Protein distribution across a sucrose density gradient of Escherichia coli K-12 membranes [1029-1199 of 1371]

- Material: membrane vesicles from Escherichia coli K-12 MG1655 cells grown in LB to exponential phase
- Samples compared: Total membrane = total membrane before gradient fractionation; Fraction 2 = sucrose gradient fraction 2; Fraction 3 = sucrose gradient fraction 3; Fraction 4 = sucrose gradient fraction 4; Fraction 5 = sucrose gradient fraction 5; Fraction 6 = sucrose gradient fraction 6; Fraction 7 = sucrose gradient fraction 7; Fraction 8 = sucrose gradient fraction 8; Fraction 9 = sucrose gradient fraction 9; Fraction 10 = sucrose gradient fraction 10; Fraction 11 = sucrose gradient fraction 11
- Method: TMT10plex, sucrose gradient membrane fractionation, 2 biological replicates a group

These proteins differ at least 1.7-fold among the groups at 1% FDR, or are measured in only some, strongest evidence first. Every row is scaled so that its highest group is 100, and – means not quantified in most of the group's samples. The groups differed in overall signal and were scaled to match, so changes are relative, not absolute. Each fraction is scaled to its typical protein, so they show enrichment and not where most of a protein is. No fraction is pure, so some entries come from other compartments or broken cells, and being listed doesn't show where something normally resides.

Gene,Description,Total membrane,Fraction 2,Fraction 3,Fraction 4,Fraction 5,Fraction 6,Fraction 7,Fraction 8,Fraction 9,Fraction 10,Fraction 11
proW,Glycine betaine/proline betaine transport system permease protein ProW,66,51,73,100,95,73,59,51,33,45,52
glyQ,Glycine--tRNA ligase alpha subunit,52,38,31,43,41,44,56,100,77,56,65
darP,Dual-action ribosomal maturation protein DarP,59,100,75,59,50,44,48,48,54,66,70
rob,Right origin-binding protein,73,67,48,53,56,66,81,100,98,87,98
udp,Uridine phosphorylase,74,92,51,53,57,64,76,92,100,95,96
aspA,Aspartate ammonia-lyase,67,64,52,49,53,60,79,100,96,79,73
yfdC,Inner membrane protein YfdC,53,77,100,97,80,62,50,43,40,50,49
sucD,Succinate--CoA ligase [ADP-forming] subunit alpha,47,49,34,37,36,42,51,63,70,68,100
hisI,Histidine biosynthesis bifunctional protein HisIE,74,51,36,41,45,54,69,93,100,78,71
atoC,Regulatory protein AtoC,61,61,39,47,53,56,69,100,86,73,88
thrC,Threonine synthase,65,39,39,38,42,47,61,85,94,86,100
phnO,Aminoalkylphosphonate N-acetyltransferase,72,35,36,40,42,49,71,100,96,97,95
ydbK,Probable pyruvate-flavodoxin oxidoreductase,63,58,44,50,51,62,77,100,98,84,97
galF,UTP--glucose-1-phosphate uridylyltransferase,64,45,37,40,47,53,67,100,88,66,63
ybaT,Inner membrane transport protein YbaT,63,66,88,100,89,75,61,45,45,57,51
yihI,Der GTPase-activating protein YihI,76,99,58,53,49,47,53,65,78,77,100
fumD,Fumarase D,66,48,36,35,56,64,66,86,100,79,79
lysC,Lysine-sensitive aspartokinase 3,53,30,43,40,47,55,68,86,100,83,72
fdnI,"Formate dehydrogenase, nitrate-inducible, cytochrome b556(Fdn) subunit",47,52,82,100,80,67,57,37,38,50,50
frmB,S-formylglutathione hydrolase FrmB,42,35,44,33,33,34,47,66,63,59,100
rpsU,Small ribosomal subunit protein bS21,77,94,50,42,44,49,57,67,71,85,100
kdsA,2-dehydro-3-deoxyphosphooctonate aldolase,73,66,43,50,52,57,66,77,81,75,100
gmk,Guanylate kinase,77,47,33,56,65,58,82,100,87,79,72
dppB,Dipeptide transport system permease protein DppB,57,71,100,100,87,72,56,45,38,52,48
acrB,Multidrug efflux pump subunit AcrB,62,57,86,100,86,74,62,49,44,50,47
yhjJ,Protein YhjJ,78,53,43,57,62,69,83,100,89,76,68
pflB,Formate acetyltransferase 1,71,81,60,55,57,64,80,100,97,83,91
nagC,DNA-binding transcriptional dual regulator NagC,63,73,65,57,52,57,72,98,100,81,77
inaA,Protein InaA,57,62,77,100,87,70,59,44,43,51,53
nadC,Nicotinate-nucleotide pyrophosphorylase [carboxylating],70,58,57,54,58,66,78,99,100,87,83
yeeN,Probable transcriptional regulatory protein YeeN,49,51,47,43,42,47,47,61,68,77,100
carB,Carbamoyl phosphate synthase large chain,63,63,54,52,53,62,75,97,100,84,88
yadS,UPF0126 inner membrane protein YadS,62,58,82,100,86,73,61,50,40,51,50
gltJ,Glutamate/aspartate import permease protein GltJ,65,59,83,100,79,71,62,45,44,46,48
cdd,Cytidine deaminase,74,32,43,44,51,61,70,87,100,82,59
glpR,Glycerol-3-phosphate regulon repressor,70,53,49,51,57,67,79,99,100,73,80
agp,Glucose-1-phosphatase,76,47,51,80,100,91,65,56,67,74,64
wrbA,NAD(P)H dehydrogenase (quinone),63,41,38,46,47,50,72,95,100,77,82
serA,D-3-phosphoglycerate dehydrogenase,62,54,38,44,46,51,68,84,92,100,77
intA,Prophage integrase IntA,61,80,56,52,54,61,70,95,100,87,82
mukB,Chromosome partition protein MukB,60,68,52,52,49,55,71,100,92,73,66
ybeZ,PhoH-like protein,71,58,49,54,56,64,78,100,96,89,93
leuS,Leucine--tRNA ligase,69,65,55,55,58,68,80,96,100,85,84
ygfX,Inner membrane protein YgfX,62,57,79,100,95,76,57,44,50,52,54
cusA,Cation efflux system protein CusA,55,73,89,100,82,64,53,48,40,52,49
nupG,Nucleoside permease NupG,52,67,90,100,75,60,48,38,39,48,47
gstA,Glutathione S-transferase GstA,83,41,39,49,54,66,81,100,99,74,100
ygiB,UPF0441 protein YgiB,69,80,86,100,89,76,67,52,41,52,59
map,Methionine aminopeptidase,53,100,64,54,49,47,51,56,53,54,68
ygiF,Inorganic triphosphatase,62,100,61,43,46,52,63,78,86,86,85
fadB,Fatty acid oxidation complex subunit alpha,61,60,56,52,49,55,67,94,100,86,94
mdtK,Multidrug resistance protein MdtK,53,67,84,100,78,59,51,45,37,50,50
dcm,DNA-cytosine methyltransferase,46,100,63,40,38,37,41,51,50,67,86
uvrY,Response regulator UvrY,72,80,55,52,56,66,81,100,95,83,91
creA,Protein CreA,65,92,91,100,79,61,53,51,56,63,79
yagG,Putative glycoside/cation symporter YagG,52,56,84,100,78,59,49,37,32,45,36
purH,Bifunctional purine biosynthesis protein PurH,69,53,51,46,51,64,75,100,95,87,82
truA,tRNA pseudouridine synthase A,50,100,57,59,48,45,48,62,64,78,91
rpsT,Small ribosomal subunit protein bS20,65,49,63,100,93,85,72,53,57,65,64
dmlA,D-malate dehydrogenase [decarboxylating],55,57,35,54,48,45,61,100,95,98,76
argS,Arginine--tRNA ligase,72,62,52,55,60,68,80,97,100,98,89
yejF,Uncharacterized ABC transporter ATP-binding protein YejF,65,68,91,100,83,75,65,52,52,54,53
oppF,Oligopeptide transport ATP-binding protein OppF,63,66,87,100,84,70,62,61,43,51,58
yagE,Putative 2-dehydro-3-deoxy-D-gluconate aldolase YagE,60,44,35,38,45,49,61,79,100,86,71
tyrS,Tyrosine--tRNA ligase,74,71,54,55,57,67,82,98,100,84,70
hisS,Histidine--tRNA ligase,73,75,55,55,59,67,82,100,98,81,73
bcsA,Cellulose synthase catalytic subunit [UDP-forming],61,57,86,100,88,70,58,38,36,48,42
pdxH,Pyridoxine/pyridoxamine 5'-phosphate oxidase,56,100,75,66,56,53,52,51,56,63,58
hemA,Glutamyl-tRNA reductase,68,88,98,100,83,63,59,53,55,62,62
hflX,GTPase HflX,67,85,56,53,55,61,74,98,100,87,80
tdh,L-threonine 3-dehydrogenase,64,71,53,47,45,54,73,99,100,83,90
exbB,Biopolymer transport protein ExbB,68,61,84,100,89,79,74,59,55,64,61
cysA,Sulfate/thiosulfate import ATP-binding protein CysA,54,70,96,100,80,64,58,44,46,52,52
yjgM,Uncharacterized N-acetyltransferase YjgM,73,47,44,49,57,64,79,100,89,71,91
selA,L-seryl-tRNA(Sec) selenium transferase,48,100,57,42,43,45,56,66,69,72,78
ddlB,D-alanine--D-alanine ligase B,80,46,43,54,57,61,82,100,96,70,75
metF,"5,10-methylenetetrahydrofolate reductase",58,48,58,52,50,50,60,91,100,89,69
pcnB,Poly(A) polymerase I,48,100,53,45,41,42,49,55,57,56,52
murI,Glutamate racemase,84,62,46,56,62,65,85,100,94,81,77
glnL,Sensory histidine kinase/phosphatase NtrB,61,60,53,55,52,57,77,90,97,100,76
yadG,Uncharacterized ABC transporter ATP-binding protein YadG,72,87,100,99,87,73,70,59,53,57,58
ydcD,Uncharacterized protein YdcD,71,64,100,96,93,75,55,44,33,35,47
ymfE,Uncharacterized protein YmfE,57,71,89,100,81,62,52,48,45,59,53
diaA,DnaA initiator-associating protein DiaA,73,47,39,46,48,53,78,100,100,74,52
nirB,Nitrite reductase (NADH) large subunit,66,83,59,55,51,58,74,100,96,82,73
fabY,Probable acyltransferase FabY,66,53,62,47,52,61,77,97,100,89,85
ssb,Single-stranded DNA-binding protein,48,88,52,43,43,45,44,54,55,71,100
yhhW,"Quercetin 2,3-dioxygenase",56,94,98,82,59,44,42,39,39,63,100
glpA,Anaerobic glycerol-3-phosphate dehydrogenase subunit A,66,73,56,55,52,57,71,100,94,77,75
pnuC,Nicotinamide riboside transporter PnuC,56,67,99,100,81,65,62,52,49,53,49
macA,Macrolide export protein MacA,72,51,79,100,95,89,84,67,59,63,62
iscR,HTH-type transcriptional regulator IscR,61,100,71,57,52,42,42,40,46,42,41
ybhS,Probable multidrug ABC transporter permease YbhS,72,48,91,100,96,83,77,68,69,75,65
nrfD,Protein NrfD,49,38,79,79,94,82,63,52,50,100,66
aaeA,p-hydroxybenzoic acid efflux pump subunit AaeA,72,45,66,100,85,78,74,63,64,72,62
mdtF,Multidrug resistance protein MdtF,67,60,86,100,91,78,67,54,48,55,51
ybhF,Probable multidrug ABC transporter ATP-binding protein YbhF,72,55,78,100,96,86,74,59,54,55,59
glmU,Bifunctional protein GlmU,73,89,57,53,47,55,74,99,100,100,92
dnaA,Chromosomal replication initiator protein DnaA,57,100,76,60,55,52,57,60,56,53,54
yqjF,Inner membrane protein YqjF,79,53,79,95,100,75,67,40,43,49,48
epd,D-erythrose-4-phosphate dehydrogenase,72,67,53,59,56,62,81,100,97,77,72
htpG,Chaperone protein HtpG,76,70,65,53,56,67,84,100,100,87,80
sdhD,Succinate dehydrogenase hydrophobic membrane anchor subunit,74,62,83,100,97,86,63,48,50,65,59
pykF,Pyruvate kinase I,60,89,60,45,49,54,65,80,81,84,100
hslR,Heat shock protein 15,53,100,51,46,52,57,66,72,74,66,73
yohF,Uncharacterized oxidoreductase YohF,62,50,45,47,50,59,68,92,100,83,71
pheT,Phenylalanine--tRNA ligase beta subunit,66,75,54,53,53,62,77,100,95,81,79
lldP,L-lactate permease,56,73,94,100,82,67,57,50,56,65,63
ygiQ,UPF0313 protein YgiQ,60,100,66,56,55,59,66,75,80,78,75
dlsT,Probable serine transporter,63,75,70,100,81,68,54,42,41,50,52
ribF,Bifunctional riboflavin kinase/FMN adenylyltransferase,67,77,56,57,55,66,82,100,99,83,76
dnaE,DNA polymerase III subunit alpha,65,70,52,52,51,59,74,100,95,75,67
waaG,Lipopolysaccharide glucosyltransferase WaaG,69,62,75,100,93,79,68,55,49,60,62
dsdA,D-serine dehydratase,66,60,53,57,60,68,81,98,100,92,73
ade,Adenine deaminase,66,56,51,54,55,62,75,99,100,90,79
tadA,tRNA-specific adenosine deaminase,71,66,44,48,51,58,73,100,97,93,72
kch,Voltage-gated potassium channel Kch,64,72,95,100,85,73,66,55,48,59,58
oxyR,DNA-binding transcriptional dual regulator OxyR,63,88,53,49,50,59,71,93,100,90,99
asnS,Asparagine--tRNA ligase,66,56,52,55,56,65,78,100,92,77,68
fliP,Flagellar biosynthetic protein FliP,73,48,79,100,90,85,66,46,44,50,50
ybgI,GTP cyclohydrolase 1 type 2 homolog,80,80,83,100,84,70,71,60,52,40,45
yibH,Inner membrane protein YibH,63,65,90,100,89,72,61,53,48,62,60
dnaJ,Chaperone protein DnaJ,54,100,69,55,49,48,58,68,63,59,64
ompR,DNA-binding dual transcriptional regulator OmpR,72,80,50,49,52,60,77,100,100,79,89
ahpF,Alkyl hydroperoxide reductase subunit F,64,59,48,51,56,65,74,88,97,84,100
macB,Macrolide export ATP-binding/permease protein MacB,62,56,83,100,89,77,67,53,51,56,53
cyaA,Adenylate cyclase,69,59,55,61,63,69,82,100,96,84,74
ampH,D-alanyl-D-alanine-carboxypeptidase/endopeptidase AmpH,66,93,44,50,53,59,68,88,100,92,76
proA,Gamma-glutamyl phosphate reductase,70,68,47,51,54,65,73,94,100,78,88
ygiC,Putative acid--amine ligase YgiC,88,72,88,100,95,76,70,55,51,58,61
trxB,Thioredoxin reductase,79,51,64,63,69,81,87,100,98,83,99
tolQ,Tol-Pal system protein TolQ,87,42,62,85,100,89,70,48,43,55,54
bcsE,Cyclic di-GMP binding protein BcsE,69,65,82,98,100,85,67,56,57,65,62
ruvB,Holliday junction branch migration complex subunit RuvB,73,42,46,49,55,59,79,100,98,72,72
yhbE,Uncharacterized inner membrane transporter YhbE,52,80,84,100,80,72,55,38,50,53,46
fadM,Long-chain acyl-CoA thioesterase FadM,65,49,40,43,46,50,73,100,100,79,70
hisG,ATP phosphoribosyltransferase,57,66,54,50,49,53,62,100,95,70,77
yejE,Inner membrane ABC transporter permease protein YejE,61,61,88,100,85,75,64,50,47,60,57
truB,tRNA pseudouridine synthase B,56,100,49,45,49,52,63,84,85,83,81
creB,Transcriptional regulatory protein CreB,65,41,52,57,53,58,60,73,100,89,100
dsbE,Thiol:disulfide interchange protein DsbE,80,41,67,96,100,91,77,47,43,54,50
era,GTPase Era,68,72,55,56,56,61,79,100,99,74,77
speD,S-adenosylmethionine decarboxylase proenzyme,67,48,44,49,56,65,79,93,100,69,64
ychF,Ribosome-binding ATPase YchF,76,53,41,50,55,63,78,100,100,83,90
yfcH,Epimerase family protein YfcH,68,53,76,100,95,79,68,60,57,67,66
tolR,Tol-Pal system protein TolR,56,55,78,100,77,73,50,42,39,48,51
nikB,Nickel transport system permease protein NikB,64,71,89,100,85,79,67,56,55,66,68
yciH,Uncharacterized protein YciH,78,100,47,46,53,57,65,63,68,78,74
rodZ,Cytoskeleton protein RodZ,70,56,83,100,93,82,74,58,51,57,55
clpA,ATP-dependent Clp protease ATP-binding subunit ClpA,67,74,60,55,54,58,75,100,95,77,72
miaA,tRNA dimethylallyltransferase,71,50,42,48,55,60,75,100,98,82,73
ygcN,Probable electron transfer flavoprotein-quinone oxidoreductase YgcN,62,60,80,100,81,55,49,41,40,42,51
ubiF,3-demethoxyubiquinol 3-hydroxylase,66,83,65,53,51,62,69,83,79,77,100
leuA,2-isopropylmalate synthase,58,57,46,52,50,53,73,98,100,76,74
rnb,Exoribonuclease 2,70,90,61,58,56,68,77,92,100,88,84
lpxC,UDP-3-O-acyl-N-acetylglucosamine deacetylase,68,58,45,55,53,55,72,99,100,80,86
lipB,Octanoyltransferase,63,47,46,47,45,59,72,88,100,88,88
glnG,DNA-binding transcriptional regulator NtrC,67,67,54,53,56,62,73,95,100,82,75
lplA,Lipoate-protein ligase A,55,57,48,50,52,57,70,85,91,100,76
rplO,Large ribosomal subunit protein uL15,89,64,52,76,82,86,90,94,93,100,93
wecH,O-acetyltransferase WecH,68,95,97,100,90,71,55,57,44,51,59
rseB,Sigma-E factor regulatory protein RseB,67,57,79,100,87,70,60,52,46,54,53
ribD,Riboflavin biosynthesis protein RibD,66,67,50,47,52,57,70,100,99,80,96
ispG,4-hydroxy-3-methylbut-2-en-1-yl diphosphate synthase (flavodoxin),66,68,52,56,58,65,79,100,96,82,92
arcA,Aerobic respiration control protein ArcA,66,100,55,50,52,56,67,80,77,70,93
gss,Bifunctional glutathionylspermidine synthetase/amidase,63,73,55,61,63,74,89,99,100,94,73
yaaJ,Uncharacterized transporter YaaJ,69,61,79,100,88,79,56,45,43,51,49
zraR,Transcriptional regulatory protein ZraR,75,64,51,60,69,74,87,98,100,86,77
eutB,Ethanolamine ammonia-lyase large subunit,58,61,50,47,46,51,64,84,94,70,100
ycaO,Ribosomal protein S12 methylthiotransferase accessory factor YcaO,73,63,57,51,55,62,79,100,91,67,65
aldB,Aldehyde dehydrogenase B,68,73,47,54,52,64,79,99,100,97,81